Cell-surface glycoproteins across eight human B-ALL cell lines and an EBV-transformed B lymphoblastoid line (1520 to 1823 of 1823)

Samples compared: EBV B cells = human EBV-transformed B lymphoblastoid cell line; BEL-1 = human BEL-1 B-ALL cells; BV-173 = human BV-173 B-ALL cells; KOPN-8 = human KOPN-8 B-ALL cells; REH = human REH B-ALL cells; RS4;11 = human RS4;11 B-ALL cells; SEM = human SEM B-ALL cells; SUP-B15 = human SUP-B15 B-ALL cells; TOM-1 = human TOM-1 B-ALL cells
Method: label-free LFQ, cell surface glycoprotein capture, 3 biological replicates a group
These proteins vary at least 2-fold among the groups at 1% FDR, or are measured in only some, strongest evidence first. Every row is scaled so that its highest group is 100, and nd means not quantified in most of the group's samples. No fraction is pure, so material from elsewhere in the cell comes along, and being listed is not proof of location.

gene	name	EBV B cells	BEL-1	BV-173	KOPN-8	REH	RS4;11	SEM	SUP-B15	TOM-1
MARS1	Methionine--tRNA ligase, cytoplasmic	73	70	82	100	53	39	41	56	63
DDB1	DNA damage-binding protein 1	100	31	76	54	63	79	53	77	58
KHDRBS1	KH domain-containing, RNA-binding, signal transduction-associated protein 1	37	39	67	38	65	66	81	100	70
SFXN2	Sideroflexin-2	91	89	41	60	43	100	46	nd	nd
EIF4A3	Eukaryotic initiation factor 4A-III	44	43	100	55	46	79	53	55	33
RPS16	Small ribosomal subunit protein uS9	100	99	56	76	35	42	53	53	63
MACF1	Microtubule-actin cross-linking factor 1, isoforms 1/2/3/4/5	60	71	42	100	53	58	79	45	58
ATP2A2	Sarcoplasmic/endoplasmic reticulum calcium ATPase 2	100	62	84	87	61	96	70	49	59
BAZ1A	Bromodomain adjacent to zinc finger domain protein 1A	52	60	100	56	50	70	55	30	39
CPD	Carboxypeptidase D	37	nd	36	nd	nd	nd	75	100	58
NAT10	RNA cytidine acetyltransferase	40	100	78	95	65	80	47	56	68
DDX54	ATP-dependent RNA helicase DDX54	50	61	32	100	53	67	37	37	40
VAV3	Guanine nucleotide exchange factor VAV3	nd	32	43	45	100	65	nd	nd	nd
NUP93	Nuclear pore complex protein Nup93	69	83	61	100	47	94	47	46	57
ADA2	Adenosine deaminase 2	nd	100	nd	31	nd	nd	52	nd	nd
IKBKB	Inhibitor of nuclear factor kappa-B kinase subunit beta	45	33	100	nd	nd	nd	30	33	37
HNRNPC	Heterogeneous nuclear ribonucleoproteins C1/C2	58	56	69	41	54	100	42	63	36
SEC23IP	SEC23-interacting protein	97	40	100	69	47	50	80	76	58
PBRM1	Protein polybromo-1	36	99	73	68	54	100	97	67	80
RPS8	Small ribosomal subunit protein eS8	40	100	57	90	51	49	44	42	57
MRPL41	Large ribosomal subunit protein mL41	79	66	85	45	31	100	56	33	46
ANKRD44	Serine/threonine-protein phosphatase 6 regulatory ankyrin repeat subunit B	100	40	nd	34	45	nd	nd	nd	40
MYL6	Myosin light polypeptide 6	67	42	76	56	94	50	69	100	98
COX7C	Cytochrome c oxidase subunit 7C, mitochondrial	nd	nd	100	nd	nd	nd	34	nd	nd
WDR76	WD repeat-containing protein 76	36	85	49	50	75	96	100	nd	nd
ALDH4A1	Delta-1-pyrroline-5-carboxylate dehydrogenase, mitochondrial	33	72	nd	85	37	100	nd	nd	nd
TRABD	TraB domain-containing protein	76	100	54	46	49	64	55	34	61
MAP7D1	MAP7 domain-containing protein 1	nd	32	40	100	nd	nd	88	nd	nd
RAB29	Ras-related protein Rab-7L1	100	nd	47	33	32	nd	nd	nd	55
RPL31	Large ribosomal subunit protein eL31	46	100	87	91	56	40	66	38	61
COPB2	Coatomer subunit beta'	100	39	45	41	62	52	47	63	69
EIF4A1	Eukaryotic initiation factor 4A-I	100	38	45	36	53	94	45	45	39
DNAJC7	DnaJ homolog subfamily C member 7	32	nd	45	nd	60	57	74	100	73
METTL13	eEF1A lysine and N-terminal methyltransferase	95	100	57	91	65	64	66	33	58
MT-ND4	NADH-ubiquinone oxidoreductase chain 4	100	51	43	nd	55	53	38	34	64
RPS18	Small ribosomal subunit protein uS13	80	73	42	100	35	37	39	38	39
MRPS16	Small ribosomal subunit protein bS16m	100	nd	nd	30	52	56	nd	nd	nd
COPA	Coatomer subunit alpha	100	79	38	68	62	58	49	44	55
SP3	Transcription factor Sp3	37	nd	nd	nd	84	100	93	nd	nd
SKIC2	Superkiller complex protein 2	98	73	81	79	nd	33	59	42	100
STT3B	Dolichyl-diphosphooligosaccharide--protein glycosyltransferase subunit STT3B	52	52	98	40	60	55	46	94	100
RPS13	Small ribosomal subunit protein uS15	55	60	45	100	39	32	45	39	48
FLOT1	Flotillin-1	97	100	75	90	45	44	47	54	69
DDX6	Probable ATP-dependent RNA helicase DDX6	68	44	57	60	96	100	56	54	47
THEM6	Protein THEM6	81	nd	100	nd	nd	29	nd	37	37
NOP58	Nucleolar protein 58	72	47	66	46	56	100	65	48	44
HIBCH	3-hydroxyisobutyryl-CoA hydrolase, mitochondrial	69	42	87	nd	61	80	22	36	100
GTPBP6	Putative GTP-binding protein 6	33	100	nd	nd	nd	nd	80	47	41
SRPK1	SRSF protein kinase 1	41	nd	76	nd	100	39	61	86	41
MRPL22	Large ribosomal subunit protein uL22m	72	70	100	42	56	89	62	45	66
RPL22	Large ribosomal subunit protein eL22	100	71	38	nd	60	92	35	nd	nd
TSPAN13	Tetraspanin-13	nd	nd	nd	nd	100	30	nd	nd	nd
PSMA1	Proteasome subunit alpha type-1	54	nd	100	nd	51	37	37	nd	nd
HEATR1	HEAT repeat-containing protein 1	84	70	68	36	61	100	49	45	44
RPL3	Large ribosomal subunit protein uL3	62	100	60	89	54	74	47	52	63
ATXN10	Ataxin-10	54	71	71	95	85	100	41	45	75
MRPL13	Large ribosomal subunit protein uL13m	88	67	59	92	50	100	45	42	50
DDX1	ATP-dependent RNA helicase DDX1	100	47	88	37	88	98	48	72	68
NOL6	Nucleolar protein 6	62	37	83	63	51	100	36	53	44
ZBTB33	Transcriptional regulator Kaiso	nd	100	nd	32	nd	34	nd	nd	nd
UTP6	U3 small nucleolar RNA-associated protein 6 homolog	89	47	100	73	37	73	56	40	50
PLD4	5'-3' exonuclease PLD4	34	nd	100	nd	19	21	22	nd	20
DNASE1L1	Deoxyribonuclease-1-like 1	nd	41	nd	nd	30	nd	nd	nd	100
MAT2A	S-adenosylmethionine synthase isoform type-2	100	93	36	40	35	58	46	36	53
CLCN7	H(+)/Cl(-) exchange transporter 7	36	nd	nd	nd	nd	100	nd	nd	nd
TUFM	Elongation factor Tu, mitochondrial	83	80	100	77	47	96	86	56	86
TARS1	Threonine--tRNA ligase 1, cytoplasmic	87	48	47	34	52	56	44	100	53
PSMD1	26S proteasome non-ATPase regulatory subunit 1	51	49	83	100	51	37	34	75	39
EMC2	ER membrane protein complex subunit 2	nd	nd	100	nd	35	nd	nd	57	nd
MCU	Calcium uniporter protein, mitochondrial	nd	nd	68	33	41	100	41	81	96
NDUFA10	NADH dehydrogenase [ubiquinone] 1 alpha subcomplex subunit 10, mitochondrial	100	98	93	64	41	90	54	51	56
PCBP2	Poly(rC)-binding protein 2	99	65	43	82	70	100	41	54	45
FUBP1	Far upstream element-binding protein 1	48	nd	45	nd	100	46	26	76	83
PSMC4	26S proteasome regulatory subunit 6B	57	50	38	100	45	35	41	43	53
CCAR2	Cell cycle and apoptosis regulator protein 2	45	78	40	99	97	75	100	57	75
EHMT1	Histone-lysine N-methyltransferase EHMT1	44	37	nd	40	51	100	nd	nd	64
EEF2	Elongation factor 2	71	47	54	41	77	61	67	100	76
FYTTD1	UAP56-interacting factor	68	61	58	44	41	100	57	37	57
YWHAZ	14-3-3 protein zeta/delta	34	64	100	49	74	65	71	90	71
SLC25A10	Mitochondrial dicarboxylate carrier	78	67	61	39	67	100	60	90	48
CLEC14A	C-type lectin domain family 14 member A	nd	nd	33	nd	nd	84	100	65	nd
SF3B1	Splicing factor 3B subunit 1	68	66	65	100	72	64	45	56	54
CORO1C	Coronin-1C	55	nd	39	52	nd	nd	62	35	100
RAVER1	Ribonucleoprotein PTB-binding 1	39	76	83	51	50	43	100	43	59
RPS27L	Ribosomal protein eS27-like	69	65	54	97	53	35	61	55	100
HNRNPDL	Heterogeneous nuclear ribonucleoprotein D-like	41	nd	nd	nd	39	100	nd	nd	nd
ATP5PO	ATP synthase peripheral stalk subunit OSCP, mitochondrial	68	46	47	56	52	93	44	100	40
PSMD2	26S proteasome non-ATPase regulatory subunit 2	65	100	93	79	66	71	43	64	65
POLR2C	DNA-directed RNA polymerase II subunit RPB3	45	60	99	78	41	66	100	95	96
HNRNPA0	Heterogeneous nuclear ribonucleoprotein A0	41	97	52	100	53	94	39	58	60
TNFSF4	Tumor necrosis factor ligand superfamily member 4	100	nd	nd	nd	51	nd	nd	nd	nd
RSRC2	Arginine/serine-rich coiled-coil protein 2	nd	nd	100	nd	nd	nd	37	nd	nd
MTX2	Metaxin-2	72	nd	100	nd	nd	42	51	47	40
MBNL1/MBNL2	Muscleblind-like protein 1	59	74	nd	100	45	38	nd	nd	nd
DDX24	ATP-dependent RNA helicase DDX24	100	53	61	61	99	88	79	40	68
PSMA7	Proteasome subunit alpha type-7	52	nd	88	92	64	nd	47	100	70
HDAC2	Histone deacetylase 2	45	51	82	70	69	91	67	100	74
AFG3L2	Mitochondrial inner membrane m-AAA protease component AFG3L2	62	100	64	59	38	74	53	58	51
PDCD11	Protein RRP5 homolog	80	66	100	77	79	92	43	42	65
SF3B3	Splicing factor 3B subunit 3	99	57	100	74	75	85	46	75	55
PNPLA6	Patatin-like phospholipase domain-containing protein 6	100	40	36	nd	nd	48	nd	nd	43
RPS2	Small ribosomal subunit protein uS5	100	57	41	76	85	48	46	38	66
SMARCA5	SWI/SNF-related matrix-associated actin-dependent regulator of chromatin subfamily A member 5	49	85	90	100	72	85	91	47	46
SNRPD2	Small nuclear ribonucleoprotein Sm D2	52	37	100	44	47	82	91	63	51
SRP68	Signal recognition particle subunit SRP68	53	86	83	100	69	45	49	64	52
DYNC1H1	Cytoplasmic dynein 1 heavy chain 1	59	82	58	100	44	39	57	54	58
RPS24	Small ribosomal subunit protein eS24	57	71	54	44	69	55	89	72	100
SARS1	Serine--tRNA ligase, cytoplasmic	nd	43	70	63	86	nd	47	100	41
PHF8	Histone lysine demethylase PHF8	nd	99	39	100	nd	nd	42	nd	nd
RANBP2	E3 SUMO-protein ligase RanBP2	59	55	74	55	46	100	75	46	59
EEF1A1/EEF1A1P5	Elongation factor 1-alpha 1	100	67	37	73	75	63	69	67	58
PRPF19	Pre-mRNA-processing factor 19	68	58	63	57	100	91	73	70	43
KARS1	Lysine--tRNA ligase	62	40	100	42	54	52	59	47	67
CNBP	CCHC-type zinc finger nucleic acid binding protein	40	nd	nd	nd	100	87	nd	nd	nd
ANXA7	Annexin A7	100	46	57	39	37	54	44	82	59
KPNA3	Importin subunit alpha-4	58	45	100	46	67	84	38	75	59
SEPTIN6	Septin-6	59	40	44	42	95	66	47	83	100
LRRC58	Leucine-rich repeat-containing protein 58	38	100	nd	75	nd	nd	nd	nd	nd
TM9SF3	Transmembrane 9 superfamily member 3	83	40	57	64	79	77	55	100	63
HNRNPA1/HNRNPA1L2	Heterogeneous nuclear ribonucleoprotein A1	44	59	52	40	100	75	72	49	44
KIF18B	Kinesin-like protein KIF18B	nd	98	66	100	nd	43	nd	nd	nd
FTSJ3	pre-rRNA 2'-O-ribose RNA methyltransferase FTSJ3	43	60	35	48	100	95	38	33	nd
ELAVL1	ELAV-like protein 1	54	85	53	100	71	72	40	44	40
RARS2	Probable arginine--tRNA ligase, mitochondrial	92	54	44	44	74	46	100	80	83
SP1	Transcription factor Sp1	50	54	47	82	94	94	100	nd	nd
TIMM21	Mitochondrial import inner membrane translocase subunit Tim21	72	nd	100	nd	46	78	60	48	48
EIF2S1	Eukaryotic translation initiation factor 2 subunit 1	52	nd	100	nd	51	54	57	39	43
AKAP8L	A-kinase anchor protein 8-like	43	75	69	48	93	100	57	64	59
RAB5C	Ras-related protein Rab-5C	43	55	84	99	55	40	59	100	80
MYO5A	Unconventional myosin-Va	36	nd	nd	nd	42	44	nd	nd	100
ZNF574	Zinc finger protein 574	41	41	nd	nd	100	84	nd	nd	nd
ITGB3	Integrin beta-3	100	nd	nd	nd	nd	36	nd	nd	nd
PRKDC	DNA-dependent protein kinase catalytic subunit	76	100	92	46	47	87	78	50	88
CYB5B	Cytochrome b5 type B	nd	nd	100	nd	55	64	31	95	83
EIF2S3/EIF2S3B	Eukaryotic translation initiation factor 2 subunit 3	100	77	96	87	82	85	93	42	63
MAIP1	m-AAA protease-interacting protein 1, mitochondrial	45	89	100	76	46	71	71	89	99
MRPL57	Large ribosomal subunit protein mL63	39	nd	nd	nd	nd	100	nd	nd	nd
CHTF18	Chromosome transmission fidelity protein 18 homolog	65	40	76	96	nd	63	100	nd	nd
ZNF3	Zinc finger protein 3	39	nd	nd	nd	66	100	nd	nd	nd
PLS3	Plastin-3	42	nd	nd	nd	nd	100	nd	nd	nd
TSG101	Tumor susceptibility gene 101 protein	nd	100	37	70	nd	nd	nd	67	50
ABCD3	ATP-binding cassette sub-family D member 3	59	60	60	70	74	76	47	88	100
AP3B1	AP-3 complex subunit beta-1	100	66	40	77	61	42	49	53	64
NUDT21	Cleavage and polyadenylation specificity factor subunit 5	100	nd	38	25	34	47	27	nd	nd
RNASET2	Ribonuclease T2	nd	nd	100	nd	nd	nd	nd	20	77
RAB3GAP2	Rab3 GTPase-activating protein non-catalytic subunit	54	100	100	84	nd	40	65	73	72
NDUFA9	NADH dehydrogenase [ubiquinone] 1 alpha subcomplex subunit 9, mitochondrial	79	50	100	42	46	76	55	60	54
ABHD12	Lysophosphatidylserine lipase ABHD12	nd	nd	46	nd	nd	21	19	100	34
MAGOHB/MAGOH	Protein mago nashi homolog 2	nd	42	93	nd	100	59	41	96	61
SACM1L	Phosphatidylinositol-3-phosphatase SAC1	45	49	100	41	nd	84	71	74	53
NIP7	60S ribosome subunit biogenesis protein NIP7 homolog	44	nd	nd	nd	100	39	nd	nd	nd
SKP1	S-phase kinase-associated protein 1	54	nd	95	nd	100	43	90	65	77
LILRB2	Leukocyte immunoglobulin-like receptor subfamily B member 2	nd	54	41	100	nd	48	64	nd	nd
MRPS12	Small ribosomal subunit protein uS12m	100	27	56	nd	31	67	nd	nd	nd
DYNC1I2	Cytoplasmic dynein 1 intermediate chain 2	45	68	nd	100	44	nd	nd	nd	nd
SRSF6	Serine/arginine-rich splicing factor 6	24	57	nd	27	90	100	nd	nd	nd
ITM2C	Integral membrane protein 2C	49	40	nd	nd	nd	30	nd	64	100
IQGAP1	Ras GTPase-activating-like protein IQGAP1	41	82	78	74	67	46	100	69	49
ALYREF	THO complex subunit 4	100	40	nd	39	26	17	21	46	nd
KIDINS220	Kinase D-interacting substrate of 220 kDa	30	nd	nd	nd	18	27	20	100	21
PAICS	Bifunctional phosphoribosylaminoimidazole carboxylase/phosphoribosylaminoimidazole succinocarboxamide synthetase	41	53	45	47	100	54	56	72	55
NPM1	Nucleophosmin	58	55	78	47	100	86	57	95	68
MAD2L1	Mitotic spindle assembly checkpoint protein MAD2A	nd	100	nd	57	41	50	nd	nd	nd
TOLLIP	Toll-interacting protein	51	nd	44	nd	69	nd	48	100	nd
LDHB	L-lactate dehydrogenase B chain	52	49	54	45	100	70	49	50	47
RPS10/RPS10P5	Small ribosomal subunit protein eS10	61	50	57	100	64	41	40	48	nd
NEK9	Serine/threonine-protein kinase Nek9	58	57	100	80	46	45	51	nd	nd
PFAS	Phosphoribosylformylglycinamidine synthase	55	43	79	100	83	69	73	52	62
RPL13	Large ribosomal subunit protein eL13	67	62	59	100	50	49	65	53	78
CCT6A	T-complex protein 1 subunit zeta	62	45	100	66	73	60	67	82	72
NUP133	Nuclear pore complex protein Nup133	52	90	64	97	54	100	82	55	49
EPHA2	Ephrin type-A receptor 2	45	nd	nd	nd	nd	100	nd	nd	nd
NOM1	Nucleolar MIF4G domain-containing protein 1	45	49	86	92	90	60	100	61	89
PSMD6	26S proteasome non-ATPase regulatory subunit 6	73	72	100	87	81	66	48	73	60
DNAJC13	DnaJ homolog subfamily C member 13	91	74	47	57	89	100	59	81	83
FHL1	Four and a half LIM domains protein 1	nd	nd	nd	nd	nd	nd	100	nd	47
RPL28	Large ribosomal subunit protein eL28	62	100	57	65	47	65	86	65	73
CEBPZ	CCAAT/enhancer-binding protein zeta	68	85	75	90	70	100	48	54	58
CPSF7	Cleavage and polyadenylation specificity factor subunit 7	53	72	44	100	56	48	55	50	44
MYBBP1A	Myb-binding protein 1A	74	72	100	64	87	61	61	50	49
RPS11	Small ribosomal subunit protein uS17	94	100	57	94	96	67	88	50	74
HNRNPU	Heterogeneous nuclear ribonucleoprotein U	59	88	45	87	82	100	76	63	68
EPRS1	Bifunctional glutamate/proline--tRNA ligase	64	51	100	73	48	50	57	86	64
BLM	RecQ-like DNA helicase BLM	46	89	nd	100	76	60	81	nd	nd
MERTK	Tyrosine-protein kinase Mer	nd	nd	nd	nd	100	42	nd	nd	nd
RPL23A	Large ribosomal subunit protein uL23	71	51	70	46	100	66	86	71	81
SF3B6	Splicing factor 3B subunit 6	71	66	80	49	77	94	100	57	69
OXCT1	Succinyl-CoA:3-ketoacid coenzyme A transferase 1, mitochondrial	89	nd	nd	nd	35	100	71	31	33
GATD3	Glutamine amidotransferase-like class 1 domain-containing protein 3, mitochondrial	27	22	100	nd	66	nd	nd	nd	36
C16orf54	Transmembrane protein C16orf54	66	44	nd	59	43	nd	69	nd	100
CD101	Immunoglobulin superfamily member 2	49	nd	nd	nd	nd	nd	100	nd	nd
LRIG1	Leucine-rich repeats and immunoglobulin-like domains protein 1	nd	100	nd	39	nd	90	89	32	41
TIMM50	Mitochondrial import inner membrane translocase subunit TIM50	47	100	94	74	52	64	56	79	61
FKBP2	Peptidyl-prolyl cis-trans isomerase FKBP2	nd	nd	88	nd	nd	nd	32	100	45
RPA1	Replication protein A 70 kDa DNA-binding subunit	65	85	73	100	70	49	89	57	54
RPS9	Small ribosomal subunit protein uS4	57	83	69	69	58	48	100	70	86
LDHA	L-lactate dehydrogenase A chain	70	70	57	55	84	100	49	76	53
CBFB	Core-binding factor subunit beta	49	100	nd	69	50	57	nd	nd	nd
SPTBN2	Spectrin beta chain, non-erythrocytic 2	67	nd	nd	nd	nd	100	nd	nd	nd
PSAP	Prosaposin	100	nd	nd	nd	42	67	nd	nd	nd
ATM	Serine-protein kinase ATM	59	60	75	95	nd	33	100	48	92
MS4A1	B-lymphocyte antigen CD20	98	nd	44	nd	nd	nd	nd	nd	100
GNA15	Guanine nucleotide-binding protein subunit alpha-15	nd	43	34	nd	100	nd	nd	36	63
EMP3	Epithelial membrane protein 3	100	nd	nd	nd	94	45	nd	nd	nd
BTAF1	TATA-binding protein-associated factor 172	100	nd	51	nd	38	55	nd	nd	40
THY1	Thy-1 membrane glycoprotein	48	nd	nd	nd	nd	100	nd	nd	nd
NDUFS8	NADH dehydrogenase [ubiquinone] iron-sulfur protein 8, mitochondrial	84	35	100	nd	34	76	63	51	47
TNPO2	Transportin-2	23	nd	100	55	71	nd	nd	40	40
PRRT3	Proline-rich transmembrane protein 3	100	nd	nd	nd	45	nd	nd	nd	nd
NDUFA6	NADH dehydrogenase [ubiquinone] 1 alpha subcomplex subunit 6	84	nd	100	47	37	70	64	76	63
CLSTN1	Calsyntenin-1	nd	nd	45	nd	nd	nd	100	63	nd
TNFRSF14	Tumor necrosis factor receptor superfamily member 14	52	nd	nd	nd	100	nd	nd	nd	nd
TTYH2	Protein tweety homolog 2	49	nd	nd	100	82	nd	nd	nd	nd
SEH1L	Nucleoporin SEH1	78	nd	nd	49	100	98	nd	nd	nd
CTBP2	C-terminal-binding protein 2	42	80	nd	nd	53	100	42	nd	nd
TBC1D15	TBC1 domain family member 15	nd	nd	100	nd	nd	nd	nd	65	93
FBLL1	RNA 2'-O-methyltransferase FBLL1	64	87	88	nd	80	100	70	51	52
KMT2C	Histone-lysine N-methyltransferase 2C	nd	nd	61	nd	nd	nd	83	51	100
MTDH	Protein LYRIC	47	40	89	nd	43	72	58	100	46
GOLM1	Golgi membrane protein 1	72	nd	nd	nd	91	48	100	nd	nd
SPPL2A	Signal peptide peptidase-like 2A	100	nd	nd	nd	73	55	nd	nd	nd
TUBB6	Tubulin beta-6 chain	67	49	88	100	nd	94	94	nd	nd
NSA2	Ribosome biogenesis protein NSA2 homolog	56	54	nd	nd	100	94	nd	74	nd
CD276	CD276 antigen	100	nd	nd	nd	nd	55	nd	nd	nd
COMT	Catechol O-methyltransferase	91	48	100	nd	46	65	75	82	42
SFN	14-3-3 protein sigma	nd	nd	nd	nd	59	85	94	nd	100
KIF16B	Kinesin-like protein KIF16B	59	nd	nd	nd	100	74	nd	nd	nd
UNC5B	Netrin receptor UNC5B	nd	nd	nd	nd	nd	nd	100	58	nd
NARS1	Asparagine--tRNA ligase, cytoplasmic	51	51	100	nd	62	61	64	69	91
TTN	Titin	72	nd	65	nd	nd	65	100	nd	nd
RAB33B	Ras-related protein Rab-33B	100	66	nd	65	nd	nd	nd	nd	nd
RPL36A	Large ribosomal subunit protein eL42	nd	100	nd	67	nd	nd	nd	nd	nd
ECHDC1	Ethylmalonyl-CoA decarboxylase	67	nd	nd	nd	nd	100	nd	nd	nd
SDAD1	Protein SDA1 homolog	85	47	100	76	nd	nd	79	nd	nd
SCAMP1	Secretory carrier-associated membrane protein 1	nd	nd	nd	nd	nd	nd	nd	81	100
NHP2	H/ACA ribonucleoprotein complex subunit 2	73	nd	100	nd	79	65	75	66	53
CSRP1	Cysteine and glycine-rich protein 1	nd	nd	65	nd	nd	nd	nd	73	100
MYLK	Myosin light chain kinase, smooth muscle	nd	nd	100	79	nd	77	58	nd	nd
TMEM63B	Mechanosensitive cation channel TMEM63B	nd	nd	nd	nd	nd	nd	100	nd	60
VAMP5	Vesicle-associated membrane protein 5	nd	nd	100	nd	nd	nd	nd	60	74
KDELR1	ER lumen protein-retaining receptor 1	68	nd	nd	nd	67	100	nd	nd	nd
TMEM123	Porimin	nd	nd	59	nd	nd	nd	nd	90	100
CAV1	Caveolin-1	nd	nd	nd	nd	nd	nd	nd	100	91
INTS7	Integrator complex subunit 7	99	nd	85	nd	72	100	nd	63	nd
FCGR2B	Low affinity immunoglobulin gamma Fc region receptor II-b	100	nd	79	nd	nd	nd	nd	nd	nd
SLC7A7	Y+L amino acid transporter 1	100	nd	nd	nd	nd	nd	80	nd	nd
CERS6	Ceramide synthase 6	nd	nd	82	nd	nd	nd	nd	87	100
ITGA8	Integrin alpha-8	nd	nd	nd	nd	nd	76	nd	100	nd
MYH14	Myosin-14	nd	nd	nd	100	82	nd	nd	nd	nd
TRIM33	E3 ubiquitin-protein ligase TRIM33	nd	nd	83	nd	nd	nd	100	nd	nd
PLAUR	Urokinase plasminogen activator surface receptor	94	nd	nd	nd	100	84	nd	nd	nd
CD34	Hematopoietic progenitor cell antigen CD34	nd	nd	nd	nd	nd	nd	nd	98	100
TOP3A	DNA topoisomerase 3-alpha	nd	96	nd	92	nd	100	nd	nd	nd
EPHA7	Ephrin type-A receptor 7	nd	nd	nd	nd	93	nd	100	nd	nd
IGF2BP2	Insulin-like growth factor 2 mRNA-binding protein 2	nd	100	nd	97	nd	nd	nd	nd	nd
SLC4A4	Electrogenic sodium bicarbonate cotransporter 1	nd	nd	nd	nd	99	nd	nd	100	nd
CLEC17A	C-type lectin domain family 17, member A	100	nd	nd	nd	nd	nd	nd	nd	nd
EIF4G3	Eukaryotic translation initiation factor 4 gamma 3	nd	nd	nd	100	nd	nd	nd	nd	nd
RAB38	Ras-related protein Rab-38	100	nd	nd	nd	nd	nd	nd	nd	nd
NOTCH3	Neurogenic locus notch homolog protein 3	nd	nd	nd	nd	nd	100	nd	nd	nd
PRSS12	Neurotrypsin	nd	nd	nd	nd	nd	nd	100	nd	nd
EBI3	Interleukin-27 subunit beta	100	nd	nd	nd	nd	nd	nd	nd	nd
CNR2	Cannabinoid receptor 2	100	nd	nd	nd	nd	nd	nd	nd	nd
BTLA	B- and T-lymphocyte attenuator	100	nd	nd	nd	nd	nd	nd	nd	nd
ATP8B1	Phospholipid-transporting ATPase IC	nd	nd	nd	nd	nd	nd	nd	nd	100
FFAR2	Free fatty acid receptor 2	100	nd	nd	nd	nd	nd	nd	nd	nd
STRA6	Receptor for retinol uptake STRA6	100	nd	nd	nd	nd	nd	nd	nd	nd
CEACAM21	Cell adhesion molecule CEACAM21	nd	nd	nd	nd	100	nd	nd	nd	nd
CD2	T-cell surface antigen CD2	100	nd	nd	nd	nd	nd	nd	nd	nd
HLA-DQA2	HLA class II histocompatibility antigen, DQ alpha 2 chain	100	nd	nd	nd	nd	nd	nd	nd	nd
TMEM119	Transmembrane protein 119	nd	nd	nd	nd	nd	nd	100	nd	nd
ITGAE	Integrin alpha-E	nd	nd	nd	nd	nd	nd	100	nd	nd
PTPRM	Receptor-type tyrosine-protein phosphatase mu	nd	nd	nd	nd	100	nd	nd	nd	nd
GPR15	G-protein coupled receptor 15	100	nd	nd	nd	nd	nd	nd	nd	nd
CD80	T-lymphocyte activation antigen CD80	100	nd	nd	nd	nd	nd	nd	nd	nd
PCDHGA11	Protocadherin gamma-A11	nd	nd	nd	nd	100	nd	nd	nd	nd
SLC6A3	Sodium-dependent dopamine transporter	nd	nd	nd	100	nd	nd	nd	nd	nd
CSF1R	Macrophage colony-stimulating factor 1 receptor	nd	nd	nd	nd	nd	nd	100	nd	nd
CD1C	T-cell surface glycoprotein CD1c	100	nd	nd	nd	nd	nd	nd	nd	nd
SLAMF7	SLAM family member 7	100	nd	nd	nd	nd	nd	nd	nd	nd
THSD7A	Thrombospondin type-1 domain-containing protein 7A	nd	nd	nd	nd	100	nd	nd	nd	nd
GZMA	Granzyme A	nd	nd	nd	nd	nd	100	nd	nd	nd
SIRPG	Signal-regulatory protein gamma	100	nd	nd	nd	nd	nd	nd	nd	nd
TLR10	Toll-like receptor 10	100	nd	nd	nd	nd	nd	nd	nd	nd
EHBP1L1	EH domain-binding protein 1-like protein 1	nd	nd	nd	nd	nd	nd	100	nd	nd
MXRA8	Matrix remodeling-associated protein 8	nd	nd	nd	nd	nd	nd	100	nd	nd
MVP	Major vault protein	100	nd	nd	nd	nd	nd	nd	nd	nd
HLA-DOB	HLA class II histocompatibility antigen, DO beta chain	100	nd	nd	nd	nd	nd	nd	nd	nd
CD7	T-cell antigen CD7	nd	nd	nd	100	nd	nd	nd	nd	nd
CRYBG3	Very large A-kinase anchor protein	nd	nd	nd	100	nd	nd	nd	nd	nd
SIRPB1	Signal-regulatory protein beta-1 isoform 3	100	nd	nd	nd	nd	nd	nd	nd	nd
CXCL16	C-X-C motif chemokine 16	nd	nd	nd	nd	nd	nd	100	nd	nd
PILRA	Paired immunoglobulin-like type 2 receptor alpha	100	nd	nd	nd	nd	nd	nd	nd	nd
CD27	CD27 antigen	100	nd	nd	nd	nd	nd	nd	nd	nd
ADGRG5	Adhesion G-protein coupled receptor G5	100	nd	nd	nd	nd	nd	nd	nd	nd
JAML	Junctional adhesion molecule-like	nd	nd	nd	100	nd	nd	nd	nd	nd
SLCO2B1	Solute carrier organic anion transporter family member 2B1	nd	nd	nd	nd	nd	nd	nd	nd	100
TNFRSF13B	Tumor necrosis factor receptor superfamily member 13B	100	nd	nd	nd	nd	nd	nd	nd	nd
WNT16	Protein Wnt-16	nd	nd	nd	nd	nd	100	nd	nd	nd
MYLK3	Myosin light chain kinase 3	nd	nd	100	nd	nd	nd	nd	nd	nd
F2R	Proteinase-activated receptor 1	nd	nd	nd	nd	100	nd	nd	nd	nd
CELSR1	Cadherin EGF LAG seven-pass G-type receptor 1	nd	nd	nd	nd	nd	100	nd	nd	nd
GAS1	Growth arrest-specific protein 1	nd	nd	nd	nd	100	nd	nd	nd	nd
TACSTD2	Tumor-associated calcium signal transducer 2	100	nd	nd	nd	nd	nd	nd	nd	nd